# Proteins in 50S and 70S ribosomal particles from wild-type and bL38-depleted Flavobacterium johnsoniae

bL38 is a small large-subunit ribosomal protein found in the Bacteroidia, where it contacts uL6 on the 50S subunit. Ribosomal particles were purified from wild-type Flavobacterium johnsoniae and from a strain whose bL38 expression depends on IPTG. That strain was grown with IPTG to keep bL38 on or without it to deplete the protein. The 50S subunits and 70S ribosomes were then digested and measured by label-free mass spectrometry.

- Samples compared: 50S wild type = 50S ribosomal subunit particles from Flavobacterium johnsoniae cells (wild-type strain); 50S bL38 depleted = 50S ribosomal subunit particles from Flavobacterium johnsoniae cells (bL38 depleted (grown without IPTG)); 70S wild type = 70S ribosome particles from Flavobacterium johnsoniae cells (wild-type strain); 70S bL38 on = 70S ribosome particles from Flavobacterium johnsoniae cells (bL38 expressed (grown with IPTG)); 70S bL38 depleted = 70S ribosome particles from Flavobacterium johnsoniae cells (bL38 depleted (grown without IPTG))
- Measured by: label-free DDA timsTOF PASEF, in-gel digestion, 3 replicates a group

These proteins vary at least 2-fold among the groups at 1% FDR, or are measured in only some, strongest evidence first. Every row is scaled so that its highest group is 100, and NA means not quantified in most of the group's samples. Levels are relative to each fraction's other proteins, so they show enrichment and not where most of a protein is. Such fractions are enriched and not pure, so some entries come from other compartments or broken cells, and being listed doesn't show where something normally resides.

- der GTPase Der: 50S wild type = <1, 50S bL38 depleted = 100, 70S wild type = <1, 70S bL38 on = <1, 70S bL38 depleted = 4
- Fjoh_2452 DEAD/DEAH box helicase domain protein: 50S wild type = NA, 50S bL38 depleted = 100, 70S wild type = NA, 70S bL38 on = <1, 70S bL38 depleted = <1
- Fjoh_2402 DEAD/DEAH box helicase domain protein: 50S wild type = NA, 50S bL38 depleted = 100, 70S wild type = NA, 70S bL38 on = <1, 70S bL38 depleted = 4
- rpoB DNA-directed RNA polymerase subunit beta: 50S wild type = 1, 50S bL38 depleted = 84, 70S wild type = 3, 70S bL38 on = 18, 70S bL38 depleted = 100
- tuf Elongation factor Tu: 50S wild type = 2, 50S bL38 depleted = 43, 70S wild type = 2, 70S bL38 on = 27, 70S bL38 depleted = 100
- Fjoh_2725 PhoH family protein: 50S wild type = 50, 50S bL38 depleted = 100, 70S wild type = 4, 70S bL38 on = 50, 70S bL38 depleted = 40
- prfA Peptide chain release factor 1: 50S wild type = NA, 50S bL38 depleted = 1, 70S wild type = 44, 70S bL38 on = 46, 70S bL38 depleted = 100
- rnr Ribonuclease R: 50S wild type = 9, 50S bL38 depleted = 100, 70S wild type = 5, 70S bL38 on = 8, 70S bL38 depleted = 6
- hflX GTPase HflX: 50S wild type = NA, 50S bL38 depleted = 100, 70S wild type = NA, 70S bL38 on = 5, 70S bL38 depleted = 6
- rsfS Ribosomal silencing factor RsfS: 50S wild type = 27, 50S bL38 depleted = 100, 70S wild type = 3, 70S bL38 on = 6, 70S bL38 depleted = 10
- rpsA 30S ribosomal protein S1: 50S wild type = 7, 50S bL38 depleted = 28, 70S wild type = 42, 70S bL38 on = 100, 70S bL38 depleted = 96
- rpoC DNA-directed RNA polymerase subunit beta': 50S wild type = 3, 50S bL38 depleted = 100, 70S wild type = 10, 70S bL38 on = 21, 70S bL38 depleted = 86
- Fjoh_1701 Trigger factor, N-terminal domain protein: 50S wild type = 7, 50S bL38 depleted = 4, 70S wild type = 6, 70S bL38 on = 100, 70S bL38 depleted = 54
- rpsJ Small ribosomal subunit protein uS10: 50S wild type = 12, 50S bL38 depleted = 33, 70S wild type = 100, 70S bL38 on = 83, 70S bL38 depleted = 69
- rpsO Small ribosomal subunit protein uS15: 50S wild type = 15, 50S bL38 depleted = 35, 70S wild type = 100, 70S bL38 on = 81, 70S bL38 depleted = 70
- rpsD Small ribosomal subunit protein uS4: 50S wild type = 15, 50S bL38 depleted = 31, 70S wild type = 100, 70S bL38 on = 71, 70S bL38 depleted = 67
- rpoA DNA-directed RNA polymerase subunit alpha: 50S wild type = NA, 50S bL38 depleted = 84, 70S wild type = NA, 70S bL38 on = 12, 70S bL38 depleted = 100
- rpsE 30S ribosomal protein S5: 50S wild type = 16, 50S bL38 depleted = 36, 70S wild type = 100, 70S bL38 on = 84, 70S bL38 depleted = 80
- rpsH Small ribosomal subunit protein uS8: 50S wild type = 17, 50S bL38 depleted = 37, 70S wild type = 100, 70S bL38 on = 74, 70S bL38 depleted = 70
- rpsK Small ribosomal subunit protein uS11: 50S wild type = 17, 50S bL38 depleted = 24, 70S wild type = 100, 70S bL38 on = 63, 70S bL38 depleted = 52
- rpsG Small ribosomal subunit protein uS7: 50S wild type = 16, 50S bL38 depleted = 30, 70S wild type = 100, 70S bL38 on = 92, 70S bL38 depleted = 72
- rpsS Small ribosomal subunit protein uS19: 50S wild type = 17, 50S bL38 depleted = 33, 70S wild type = 95, 70S bL38 on = 100, 70S bL38 depleted = 75
- rpsF Small ribosomal subunit protein bS6: 50S wild type = 23, 50S bL38 depleted = 45, 70S wild type = 100, 70S bL38 on = 78, 70S bL38 depleted = 67
- groEL Chaperonin GroEL: 50S wild type = 22, 50S bL38 depleted = 62, 70S wild type = 13, 70S bL38 on = 90, 70S bL38 depleted = 100
- rpsP Small ribosomal subunit protein bS16: 50S wild type = 16, 50S bL38 depleted = 44, 70S wild type = 90, 70S bL38 on = 93, 70S bL38 depleted = 100
- rpmJ Large ribosomal subunit protein bL36: 50S wild type = 100, 50S bL38 depleted = 15, 70S wild type = 48, 70S bL38 on = 40, 70S bL38 depleted = 28
- rpsU Small ribosomal subunit protein bS21: 50S wild type = 26, 50S bL38 depleted = 32, 70S wild type = 100, 70S bL38 on = 92, 70S bL38 depleted = 80
- rpsM Small ribosomal subunit protein uS13: 50S wild type = 25, 50S bL38 depleted = 41, 70S wild type = 100, 70S bL38 on = 76, 70S bL38 depleted = 55
- Fjoh_2553 Bacterial peptide chain release factor 2 (BRF-2): 50S wild type = NA, 50S bL38 depleted = NA, 70S wild type = 100, 70S bL38 on = 22, 70S bL38 depleted = 48
- Fjoh_0403 SusC-like TonB-dependent receptor: 50S wild type = 26, 50S bL38 depleted = 33, 70S wild type = 34, 70S bL38 on = NA, 70S bL38 depleted = 100
- clpB Chaperone protein ClpB: 50S wild type = 72, 50S bL38 depleted = 51, 70S wild type = 15, 70S bL38 on = 100, 70S bL38 depleted = 96
- dnaK Chaperone protein DnaK: 50S wild type = 36, 50S bL38 depleted = 32, 70S wild type = 24, 70S bL38 on = 100, 70S bL38 depleted = 73
- rpsN Small ribosomal subunit protein uS14: 50S wild type = 58, 50S bL38 depleted = 29, 70S wild type = 100, 70S bL38 on = 78, 70S bL38 depleted = 56
- ffh Signal recognition particle protein: 50S wild type = 25, 50S bL38 depleted = NA, 70S wild type = NA, 70S bL38 on = 39, 70S bL38 depleted = 100
- Fjoh_2533 DUF5606 domain-containing protein: 50S wild type = NA, 50S bL38 depleted = NA, 70S wild type = 21, 70S bL38 on = 100, 70S bL38 depleted = 88
- rpsC Small ribosomal subunit protein uS3: 50S wild type = 30, 50S bL38 depleted = 31, 70S wild type = 100, 70S bL38 on = 82, 70S bL38 depleted = 80
- rpsB Small ribosomal subunit protein uS2: 50S wild type = 28, 50S bL38 depleted = 34, 70S wild type = 100, 70S bL38 on = 79, 70S bL38 depleted = 72
- Fjoh_3057 Multi-ubiquitin domain-containing protein: 50S wild type = NA, 50S bL38 depleted = 100, 70S wild type = NA, 70S bL38 on = NA, 70S bL38 depleted = 21
- rpsT Small ribosomal subunit protein bS20: 50S wild type = 23, 50S bL38 depleted = 33, 70S wild type = 100, 70S bL38 on = 79, 70S bL38 depleted = 66
- rpmC Large ribosomal subunit protein uL29: 50S wild type = 100, 50S bL38 depleted = 78, 70S wild type = 53, 70S bL38 on = 42, 70S bL38 depleted = 29
- rpmI Large ribosomal subunit protein bL35: 50S wild type = 100, 50S bL38 depleted = 19, 70S wild type = 96, 70S bL38 on = 71, 70S bL38 depleted = 49
- rplO Large ribosomal subunit protein uL15: 50S wild type = 72, 50S bL38 depleted = 100, 70S wild type = 39, 70S bL38 on = 38, 70S bL38 depleted = 36
- rpsI 30S ribosomal protein S9: 50S wild type = 27, 50S bL38 depleted = 46, 70S wild type = 100, 70S bL38 on = 76, 70S bL38 depleted = 61
- rplA Large ribosomal subunit protein uL1: 50S wild type = 94, 50S bL38 depleted = 100, 70S wild type = 69, 70S bL38 on = 48, 70S bL38 depleted = 38
- atpD ATP synthase subunit beta: 50S wild type = NA, 50S bL38 depleted = 27, 70S wild type = 24, 70S bL38 on = 33, 70S bL38 depleted = 100
- lepA Elongation factor 4: 50S wild type = NA, 50S bL38 depleted = NA, 70S wild type = NA, 70S bL38 on = 27, 70S bL38 depleted = 100
- fusA Elongation factor G: 50S wild type = 40, 50S bL38 depleted = 58, 70S wild type = 37, 70S bL38 on = 63, 70S bL38 depleted = 100
- rpsR Small ribosomal subunit protein bS18: 50S wild type = 14, 50S bL38 depleted = 39, 70S wild type = 100, 70S bL38 on = 64, 70S bL38 depleted = 86
- rpsQ 30S ribosomal protein S17: 50S wild type = 26, 50S bL38 depleted = 41, 70S wild type = 100, 70S bL38 on = 73, 70S bL38 depleted = 39
- clpX ATP-dependent Clp protease ATP-binding subunit ClpX: 50S wild type = NA, 50S bL38 depleted = 32, 70S wild type = NA, 70S bL38 on = 54, 70S bL38 depleted = 100
- gldL GldL: 50S wild type = 36, 50S bL38 depleted = 41, 70S wild type = 33, 70S bL38 on = NA, 70S bL38 depleted = 100
- rplK Large ribosomal subunit protein uL11: 50S wild type = 93, 50S bL38 depleted = 100, 70S wild type = 59, 70S bL38 on = 45, 70S bL38 depleted = 40
- rplW 50S ribosomal protein L23: 50S wild type = 100, 50S bL38 depleted = 97, 70S wild type = 48, 70S bL38 on = 43, 70S bL38 depleted = 37
- Fjoh_0697 OmpA/MotB domain protein: 50S wild type = 38, 50S bL38 depleted = 29, 70S wild type = 54, 70S bL38 on = NA, 70S bL38 depleted = 100
- rpmB Large ribosomal subunit protein bL28: 50S wild type = 100, 50S bL38 depleted = 77, 70S wild type = 69, 70S bL38 on = 50, 70S bL38 depleted = 41
- Fjoh_0404 RagB/SusD domain protein: 50S wild type = NA, 50S bL38 depleted = NA, 70S wild type = 32, 70S bL38 on = NA, 70S bL38 depleted = 100
- rplS Large ribosomal subunit protein bL19: 50S wild type = 100, 50S bL38 depleted = 97, 70S wild type = 74, 70S bL38 on = 53, 70S bL38 depleted = 44
- rplB Large ribosomal subunit protein uL2: 50S wild type = 92, 50S bL38 depleted = 100, 70S wild type = 48, 70S bL38 on = 47, 70S bL38 depleted = 46
- rplT Large ribosomal subunit protein bL20: 50S wild type = 74, 50S bL38 depleted = 100, 70S wild type = 62, 70S bL38 on = 49, 70S bL38 depleted = 44
- rplC Large ribosomal subunit protein uL3: 50S wild type = 83, 50S bL38 depleted = 100, 70S wild type = 67, 70S bL38 on = 47, 70S bL38 depleted = 45
- rpmG Large ribosomal subunit protein bL33: 50S wild type = 100, 50S bL38 depleted = 69, 70S wild type = 56, 70S bL38 on = 50, 70S bL38 depleted = 36
- rplN Large ribosomal subunit protein uL14: 50S wild type = 100, 50S bL38 depleted = 93, 70S wild type = 57, 70S bL38 on = 41, 70S bL38 depleted = 50
- Fjoh_0022 Alanine dehydrogenase: 50S wild type = NA, 50S bL38 depleted = NA, 70S wild type = NA, 70S bL38 on = 33, 70S bL38 depleted = 100
- rplF Large ribosomal subunit protein uL6: 50S wild type = 100, 50S bL38 depleted = 54, 70S wild type = 62, 70S bL38 on = 42, 70S bL38 depleted = 41
- rplX Large ribosomal subunit protein uL24: 50S wild type = 100, 50S bL38 depleted = 90, 70S wild type = 95, 70S bL38 on = 38, 70S bL38 depleted = 49
- Fjoh_1415 PpiC-type peptidyl-prolyl cis-trans isomerase: 50S wild type = 81, 50S bL38 depleted = NA, 70S wild type = 100, 70S bL38 on = NA, 70S bL38 depleted = 35
- Fjoh_3460 Two component transcriptional regulator, winged helix family: 50S wild type = NA, 50S bL38 depleted = 62, 70S wild type = NA, 70S bL38 on = 29, 70S bL38 depleted = 100
- pnp Polyribonucleotide nucleotidyltransferase: 50S wild type = NA, 50S bL38 depleted = 100, 70S wild type = NA, 70S bL38 on = 40, 70S bL38 depleted = 100
- rpsL Small ribosomal subunit protein uS12: 50S wild type = 30, 50S bL38 depleted = 58, 70S wild type = 100, 70S bL38 on = 66, 70S bL38 depleted = 53
- rplE Large ribosomal subunit protein uL5: 50S wild type = 100, 50S bL38 depleted = 91, 70S wild type = 65, 70S bL38 on = 44, 70S bL38 depleted = 45
- rplP Large ribosomal subunit protein uL16: 50S wild type = 100, 50S bL38 depleted = 45, 70S wild type = 59, 70S bL38 on = 53, 70S bL38 depleted = 37
- rpmE2 50S ribosomal protein L31: 50S wild type = 100, 50S bL38 depleted = 86, 70S wild type = 73, 70S bL38 on = 49, 70S bL38 depleted = 45
- rplI Large ribosomal subunit protein bL9: 50S wild type = 100, 50S bL38 depleted = 99, 70S wild type = 67, 70S bL38 on = 46, 70S bL38 depleted = 50
- rplY Large ribosomal subunit protein bL25: 50S wild type = 87, 50S bL38 depleted = 100, 70S wild type = 69, 70S bL38 on = 37, 70S bL38 depleted = 43
- atpA ATP synthase subunit alpha: 50S wild type = NA, 50S bL38 depleted = 80, 70S wild type = 34, 70S bL38 on = 63, 70S bL38 depleted = 100
- Fjoh_2583 ATPase AAA-2 domain protein: 50S wild type = 29, 50S bL38 depleted = 33, 70S wild type = NA, 70S bL38 on = 73, 70S bL38 depleted = 100
- Fjoh_0260 Heat shock protein Hsp90: 50S wild type = 42, 50S bL38 depleted = 71, 70S wild type = NA, 70S bL38 on = 95, 70S bL38 depleted = 100
- rplQ Large ribosomal subunit protein bL17: 50S wild type = 84, 50S bL38 depleted = 100, 70S wild type = 61, 70S bL38 on = 51, 70S bL38 depleted = 49
- rpmD Large ribosomal subunit protein uL30: 50S wild type = 100, 50S bL38 depleted = 98, 70S wild type = 46, 70S bL38 on = 57, 70S bL38 depleted = 41
- ettA Energy-dependent translational throttle protein EttA: 50S wild type = NA, 50S bL38 depleted = 54, 70S wild type = NA, 70S bL38 on = 37, 70S bL38 depleted = 100
- rplL Large ribosomal subunit protein bL12: 50S wild type = 100, 50S bL38 depleted = 80, 70S wild type = 59, 70S bL38 on = 46, 70S bL38 depleted = 41
- rplV Large ribosomal subunit protein uL22: 50S wild type = 100, 50S bL38 depleted = 98, 70S wild type = 48, 70S bL38 on = 48, 70S bL38 depleted = 49
- rplM 50S ribosomal protein L13: 50S wild type = 80, 50S bL38 depleted = 100, 70S wild type = 58, 70S bL38 on = 47, 70S bL38 depleted = 58
- Fjoh_2201 Leucine dehydrogenase: 50S wild type = NA, 50S bL38 depleted = 48, 70S wild type = NA, 70S bL38 on = 64, 70S bL38 depleted = 100
- Fjoh_4008 KaiC-like protein: 50S wild type = 100, 50S bL38 depleted = NA, 70S wild type = 66, 70S bL38 on = 38, 70S bL38 depleted = NA
- rplR 50S ribosomal protein L18: 50S wild type = 100, 50S bL38 depleted = 95, 70S wild type = 65, 70S bL38 on = 58, 70S bL38 depleted = 45
- Fjoh_2181 Isocitrate dehydrogenase: 50S wild type = NA, 50S bL38 depleted = NA, 70S wild type = NA, 70S bL38 on = 100, 70S bL38 depleted = 44
- rplD Large ribosomal subunit protein uL4: 50S wild type = 90, 50S bL38 depleted = 100, 70S wild type = 54, 70S bL38 on = 41, 70S bL38 depleted = 46
- gyrB DNA gyrase subunit B: 50S wild type = NA, 50S bL38 depleted = 60, 70S wild type = NA, 70S bL38 on = 46, 70S bL38 depleted = 100
- Fjoh_1587 Protein chain release factor B-like protein: 50S wild type = NA, 50S bL38 depleted = NA, 70S wild type = NA, 70S bL38 on = 100, 70S bL38 depleted = 46
- Fjoh_3468 RNA polymerase Rpb6: 50S wild type = NA, 50S bL38 depleted = 100, 70S wild type = NA, 70S bL38 on = NA, 70S bL38 depleted = 83
- Fjoh_1635 4Fe-4S ferredoxin, iron-sulfur binding domain protein: 50S wild type = NA, 50S bL38 depleted = NA, 70S wild type = NA, 70S bL38 on = 80, 70S bL38 depleted = 100
- Fjoh_0246 Peptidoglycan-binding LysM: 50S wild type = NA, 50S bL38 depleted = 90, 70S wild type = NA, 70S bL38 on = 100, 70S bL38 depleted = 95
- Fjoh_1097 Peptidase: 50S wild type = NA, 50S bL38 depleted = 100, 70S wild type = NA, 70S bL38 on = NA, 70S bL38 depleted = NA
- Fjoh_2514 Nucleotide-diphospho-sugar transferase: 50S wild type = NA, 50S bL38 depleted = 100, 70S wild type = NA, 70S bL38 on = NA, 70S bL38 depleted = NA
- Fjoh_3459 Uncharacterized protein: 50S wild type = NA, 50S bL38 depleted = NA, 70S wild type = NA, 70S bL38 on = NA, 70S bL38 depleted = 100
- Fjoh_1384 Ribosomal large subunit pseudouridine synthase B: 50S wild type = NA, 50S bL38 depleted = 100, 70S wild type = NA, 70S bL38 on = NA, 70S bL38 depleted = NA
- Fjoh_4476 UDP-N-acetylglucosamine kinase: 50S wild type = NA, 50S bL38 depleted = 100, 70S wild type = NA, 70S bL38 on = NA, 70S bL38 depleted = NA

The GTPases Der and HflX, the silencing factor RsfS, ribonuclease R and two DEAD/DEAH-box helicases reach their highest levels in 50S particles from bL38-depleted cells. This fits these particles being stalled assembly intermediates that still carry biogenesis factors. Small-subunit proteins are highest in the 70S samples, as expected. The 70S particles from depleted cells also carry the most RNA polymerase subunits beta and alpha, elongation factor Tu and release factor 1, so those preparations likely contain more co-sedimenting non-ribosomal material.